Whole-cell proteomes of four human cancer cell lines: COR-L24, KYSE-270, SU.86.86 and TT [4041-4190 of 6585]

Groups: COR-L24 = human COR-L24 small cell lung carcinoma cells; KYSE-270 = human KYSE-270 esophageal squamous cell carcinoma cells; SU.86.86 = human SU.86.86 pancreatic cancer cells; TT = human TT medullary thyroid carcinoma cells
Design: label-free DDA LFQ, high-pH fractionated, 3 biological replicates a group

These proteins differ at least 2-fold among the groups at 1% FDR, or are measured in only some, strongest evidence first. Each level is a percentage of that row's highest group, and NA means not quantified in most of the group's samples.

| gene | protein name | COR-L24 | KYSE-270 | SU.86.86 | TT |
| --- | --- | --- | --- | --- | --- |
| AURKB | Aurora kinase B | 50 | 68 | 100 | 25 |
| HTRA1 | Serine protease HTRA1 | 100 | 25 | NA | NA |
| G3BP2 | Ras GTPase-activating protein-binding protein 2 | 29 | 52 | 100 | 73 |
| LPIN1 | Phosphatidate phosphatase LPIN1 | 80 | 36 | 29 | 100 |
| YPEL5 | Protein yippee-like 5 | 33 | 26 | 100 | 64 |
| EXOC4 | Exocyst complex component 4 | 57 | 53 | 36 | 100 |
| SCLY | Selenocysteine lyase | 100 | 38 | 42 | 26 |
| ISCU | Iron-sulfur cluster assembly enzyme ISCU | 34 | 100 | 78 | 90 |
| SMG8 | Nonsense-mediated mRNA decay factor SMG8 | 100 | 43 | 37 | 82 |
| STAU2 | Double-stranded RNA-binding protein Staufen homolog 2 | 36 | 51 | 39 | 100 |
| CLCN3 | H(+)/Cl(-) exchange transporter 3 | 65 | 31 | 100 | 70 |
| PTPN23 | Tyrosine-protein phosphatase non-receptor type 23 | 98 | 36 | 56 | 100 |
| MRE11 | Double-strand break repair protein MRE11 | 51 | 47 | 100 | 43 |
| GPX7 | Glutathione peroxidase 7 | 31 | 100 | 44 | 30 |
| AFAP1L2 | Actin filament-associated protein 1-like 2 | NA | 100 | 29 | NA |
| TXNRD3 | Thioredoxin reductase 3 | 100 | 21 | NA | NA |
| EFHD1 | EF-hand domain-containing protein D1 | 20 | 100 | NA | NA |
| SART1 | U4/U6.U5 tri-snRNP-associated protein 1 | 42 | 100 | 80 | 49 |
| NAF1 | H/ACA ribonucleoprotein complex non-core subunit NAF1 | 100 | 68 | 19 | 15 |
| MARK1 | Serine/threonine-protein kinase MARK1 | 100 | 39 | 46 | 30 |
| GCLM | Glutamate--cysteine ligase regulatory subunit | 70 | 35 | 100 | 33 |
| SLC25A25 | Mitochondrial adenyl nucleotide antiporter SLC25A25 | 27 | 33 | 100 | 58 |
| UBR5 | E3 ubiquitin-protein ligase UBR5 | 41 | 100 | 57 | 40 |
| DEF6 | Differentially expressed in FDCP 6 homolog | 100 | 75 | 16 | NA |
| ULBP2/RAET1G/RAET1L | UL16-binding protein 2 | 37 | 80 | 100 | 18 |
| GMPS | GMP synthase [glutamine-hydrolyzing] | 100 | 90 | 62 | 42 |
| KREMEN1 | Kremen protein 1 | 100 | 15 | NA | NA |
| RPL13 | Large ribosomal subunit protein eL13 | 39 | 74 | 100 | 61 |
| TXLNA | Alpha-taxilin | 100 | 57 | 62 | 40 |
| SRSF4 | Serine/arginine-rich splicing factor 4 | 41 | 100 | 94 | 31 |
| ANAPC2 | Anaphase-promoting complex subunit 2 | 44 | 100 | 46 | 27 |
| BEND3 | BEN domain-containing protein 3 | 28 | 100 | 72 | 36 |
| HSD17B12 | Very-long-chain 3-oxoacyl-CoA reductase | 58 | 37 | 100 | 74 |
| ZXDC | Zinc finger protein ZXDC | 100 | 17 | NA | NA |
| RAB23 | Ras-related protein Rab-23 | 100 | 81 | 61 | 30 |
| ALDH16A1 | Aldehyde dehydrogenase family 16 member A1 | 100 | 32 | 60 | 50 |
| SMC5 | Structural maintenance of chromosomes protein 5 | 51 | 100 | 65 | 36 |
| MSMO1 | Methylsterol monooxygenase 1 | 30 | 22 | 100 | NA |
| HOXB7 | Homeobox protein Hox-B7 | NA | 21 | 100 | 39 |
| BCL2L13 | Bcl-2-like protein 13 | 29 | 64 | 100 | 42 |
| ZNHIT3 | Zinc finger HIT domain-containing protein 3 | 28 | 65 | 100 | 24 |
| MBTPS1 | Membrane-bound transcription factor site-1 protease | 20 | 46 | 42 | 100 |
| ALG8 | Dolichyl pyrophosphate Glc1Man9GlcNAc2 alpha-1,3-glucosyltransferase | 19 | 22 | 100 | 23 |
| RPS15A | Small ribosomal subunit protein uS8 | 59 | 73 | 100 | 33 |
| CHID1 | Chitinase domain-containing protein 1 | 35 | 34 | 39 | 100 |
| MRPS5 | Small ribosomal subunit protein uS5m | 28 | 99 | 100 | 55 |
| MRPS14 | Small ribosomal subunit protein uS14m | 28 | 100 | 26 | 33 |
| MAPRE1 | Microtubule-associated protein RP/EB family member 1 | 73 | 37 | 67 | 100 |
| TRIM4 | E3 ubiquitin-protein ligase TRIM4 | 100 | 21 | 49 | 27 |
| AAR2 | Protein AAR2 homolog | 100 | 66 | 62 | 29 |
| PSRC1 | Proline/serine-rich coiled-coil protein 1 | 77 | 100 | 63 | 21 |
| XPNPEP1 | Xaa-Pro aminopeptidase 1 | 100 | 42 | 33 | 76 |
| PEX12 | Peroxisome assembly protein 12 | 15 | 11 | NA | 100 |
| ACAD10 | Acyl-CoA dehydrogenase family member 10 | 74 | 100 | 23 | 38 |
| SIGIRR | Single Ig IL-1-related receptor | 45 | 30 | 100 | 50 |
| RMND1 | Required for meiotic nuclear division protein 1 homolog | 24 | 60 | 100 | 44 |
| FDX2 | Ferredoxin-2, mitochondrial | 31 | 49 | 23 | 100 |
| XPC | DNA repair protein complementing XP-C cells | 25 | 100 | 51 | 40 |
| HARS2 | Histidine--tRNA ligase, mitochondrial | 29 | 65 | 94 | 100 |
| PRPSAP1 | Phosphoribosyl pyrophosphate synthase-associated protein 1 | 85 | 100 | 33 | 43 |
| MRPL16 | Large ribosomal subunit protein uL16m | 30 | 74 | 78 | 100 |
| CACYBP | Calcyclin-binding protein | 100 | 41 | 38 | 46 |
| MED26 | Mediator of RNA polymerase II transcription subunit 26 | 24 | 100 | NA | 27 |
| HSD17B7 | 3-keto-steroid reductase/17-beta-hydroxysteroid dehydrogenase 7 | 100 | 71 | 24 | 70 |
| RREB1 | Ras-responsive element-binding protein 1 | 34 | 100 | 39 | 37 |
| SUN2 | SUN domain-containing protein 2 | 100 | 35 | 52 | 66 |
| CREG1 | Protein CREG1 | 8 | 58 | 100 | 25 |
| LRRC8E | Volume-regulated anion channel subunit LRRC8E | 31 | 100 | 33 | NA |
| DTX3L | E3 ubiquitin-protein ligase DTX3L | 33 | 93 | 100 | 76 |
| DDX23 | Probable ATP-dependent RNA helicase DDX23 | 43 | 100 | 62 | 51 |
| STARD3NL | STARD3 N-terminal-like protein | 49 | 26 | 100 | 57 |
| SEC23A | Protein transport protein Sec23A | 37 | 100 | 95 | 49 |
| SMIM13 | Small integral membrane protein 13 | 28 | 21 | NA | 100 |
| FAM120B | Constitutive coactivator of peroxisome proliferator-activated receptor gamma | 76 | 81 | 34 | 100 |
| BLOC1S6 | Biogenesis of lysosome-related organelles complex 1 subunit 6 | 100 | 13 | 11 | 55 |
| C6orf132 | Uncharacterized protein C6orf132 | NA | 32 | 100 | NA |
| GOLGA7 | Golgin subfamily A member 7 | 100 | 44 | 26 | 22 |
| MTNAP1 | Mitochondrial nucleoid-associated protein 1 | 13 | 77 | 53 | 100 |
| SSB | Lupus La protein | 81 | 43 | 100 | 60 |
| ZFYVE9 | Zinc finger FYVE domain-containing protein 9 | 77 | 100 | NA | 20 |
| RBM6 | RNA-binding protein 6 | 36 | 100 | 72 | 45 |
| ATP6V1H | V-type proton ATPase subunit H | 100 | 40 | 48 | 76 |
| UFSP2 | Ufm1-specific protease 2 | 42 | 42 | 100 | 64 |
| CCDC117 | Coiled-coil domain-containing protein 117 | 100 | 16 | 26 | NA |
| TWF2 | Twinfilin-2 | 100 | 62 | 90 | 30 |
| MAP4 | Microtubule-associated protein 4 | 100 | 85 | 70 | 39 |
| NUP93 | Nuclear pore complex protein Nup93 | 44 | 100 | 82 | 54 |
| CLCN2 | Chloride channel protein 2 | NA | 22 | 100 | NA |
| PRPF38B | Pre-mRNA-splicing factor 38B | 75 | 100 | 92 | 30 |
| CENPV | Centromere protein V | 100 | 39 | 28 | 51 |
| PALLD | Palladin | 100 | 38 | 77 | 47 |
| HES1 | Transcription factor HES-1 | NA | 100 | 19 | NA |
| CBX4 | E3 SUMO-protein ligase CBX4 | 61 | 33 | 49 | 100 |
| LAMP1 | Lysosome-associated membrane glycoprotein 1 | 33 | 37 | 35 | 100 |
| GPRC5C | G-protein coupled receptor family C group 5 member C | 66 | 34 | 27 | 100 |
| VDAC3 | Non-selective voltage-gated ion channel VDAC3 | 86 | 94 | 100 | 34 |
| HSPA5 | Endoplasmic reticulum chaperone BiP | 42 | 100 | 86 | 76 |
| CTSF | Cathepsin F | 89 | 18 | NA | 100 |
| LDHD | Probable D-lactate dehydrogenase, mitochondrial | NA | 15 | NA | 100 |
| PBX2 | Pre-B-cell leukemia transcription factor 2 | 65 | 100 | 29 | 23 |
| IGF2BP2 | Insulin-like growth factor 2 mRNA-binding protein 2 | 14 | 39 | 100 | 56 |
| DOCK7 | Dedicator of cytokinesis protein 7 | 48 | 100 | 75 | 38 |
| GTF2I | General transcription factor II-I | 100 | 52 | 44 | 52 |
| RAB27B | Ras-related protein Rab-27B | 68 | 35 | 91 | 100 |
| SH3GL2 | Endophilin-A1 | 100 | 23 | NA | NA |
| MARK2 | Serine/threonine-protein kinase MARK2 | 38 | 38 | 51 | 100 |
| UBA6 | Ubiquitin-like modifier-activating enzyme 6 | 83 | 42 | 66 | 100 |
| RPUSD4 | Pseudouridylate synthase RPUSD4, mitochondrial | 19 | 75 | 100 | 82 |
| USP7 | Ubiquitin carboxyl-terminal hydrolase 7 | 38 | 78 | 80 | 100 |
| RNF13 | E3 ubiquitin-protein ligase RNF13 | 100 | 12 | 40 | 26 |
| PRKAA1 | 5'-AMP-activated protein kinase catalytic subunit alpha-1 | 78 | 56 | 36 | 100 |
| NANS | N-acetylneuraminate-9-phosphate synthase | 100 | 61 | 53 | 38 |
| MBOAT7 | Membrane-bound acylglycerophosphatidylinositol O-acyltransferase MBOAT7 | 62 | 34 | 90 | 100 |
| LPCAT1 | Lysophosphatidylcholine acyltransferase 1 | 38 | 41 | 100 | 92 |
| NRBF2 | Nuclear receptor-binding factor 2 | 100 | 23 | 37 | 11 |
| AK2 | Adenylate kinase 2, mitochondrial | 44 | 100 | 54 | 37 |
| MT-ND1 | NADH-ubiquinone oxidoreductase chain 1 | 21 | 100 | 26 | 17 |
| ZDHHC17 | Palmitoyltransferase ZDHHC17 | 22 | 20 | 28 | 100 |
| CCNB2 | G2/mitotic-specific cyclin-B2 | 100 | 53 | 43 | 23 |
| MSN | Moesin | 39 | 94 | 69 | 100 |
| DRG2 | Developmentally-regulated GTP-binding protein 2 | 100 | 62 | 34 | 94 |
| USP8 | Ubiquitin carboxyl-terminal hydrolase 8 | 100 | 54 | 35 | 66 |
| REXO2 | Oligoribonuclease, mitochondrial | 60 | 33 | 100 | 42 |
| CCNK | Cyclin-K | 54 | 100 | 83 | 30 |
| MFF | Mitochondrial fission factor | 100 | 32 | 91 | 55 |
| SPTLC2 | Serine palmitoyltransferase 2 | 33 | 83 | 100 | 100 |
| DUT | Deoxyuridine 5'-triphosphate nucleotidohydrolase, mitochondrial | 60 | 65 | 37 | 100 |
| CPT2 | Carnitine O-palmitoyltransferase 2, mitochondrial | 65 | 37 | 100 | 71 |
| PARP1 | Poly [ADP-ribose] polymerase 1 | 64 | 100 | 43 | 53 |
| SERPINB9 | Serpin B9 | NA | 18 | 85 | 100 |
| DYNC1LI2 | Cytoplasmic dynein 1 light intermediate chain 2 | 100 | 35 | 49 | 55 |
| DHX15 | ATP-dependent RNA helicase DHX15 | 41 | 75 | 100 | 54 |
| CROCC | Rootletin | 55 | 65 | 100 | 32 |
| SLC35B2 | Adenosine 3'-phospho 5'-phosphosulfate transporter 1 | 75 | 35 | 56 | 100 |
| PIMREG | Protein PIMREG | 100 | 21 | 15 | 23 |
| ME1 | NADP-dependent malic enzyme | 46 | 32 | 100 | 89 |
| MOCS3 | Adenylyltransferase and sulfurtransferase MOCS3 | 88 | 100 | 30 | 82 |
| HYCC1 | Hyccin | 100 | 31 | 32 | NA |
| HMGB3 | High mobility group protein B3 | 100 | 92 | 40 | 65 |
| ALDOA | Fructose-bisphosphate aldolase A | 58 | 38 | 33 | 100 |
| RTTN | Rotatin | 100 | 20 | 77 | NA |
| ENTPD5 | Nucleoside diphosphate phosphatase ENTPD5 | 100 | 31 | 30 | 43 |
| CDC37 | Hsp90 co-chaperone Cdc37 | 80 | 100 | 40 | 57 |
| CTSA | Lysosomal protective protein | 35 | 52 | 89 | 100 |
| CORO7 | Coronin-7 | 100 | 34 | 35 | 77 |
| RPUSD3 | Mitochondrial mRNA pseudouridine synthase RPUSD3 | 31 | 100 | 86 | 66 |
| EIF5A2 | Eukaryotic translation initiation factor 5A-2 | 41 | 100 | 15 | NA |
| ERAL1 | GTPase Era, mitochondrial | 29 | 73 | 100 | 42 |
| FBXW9 | F-box/WD repeat-containing protein 9 | 100 | 26 | NA | 24 |
| CDC73 | Parafibromin | 44 | 100 | 99 | 65 |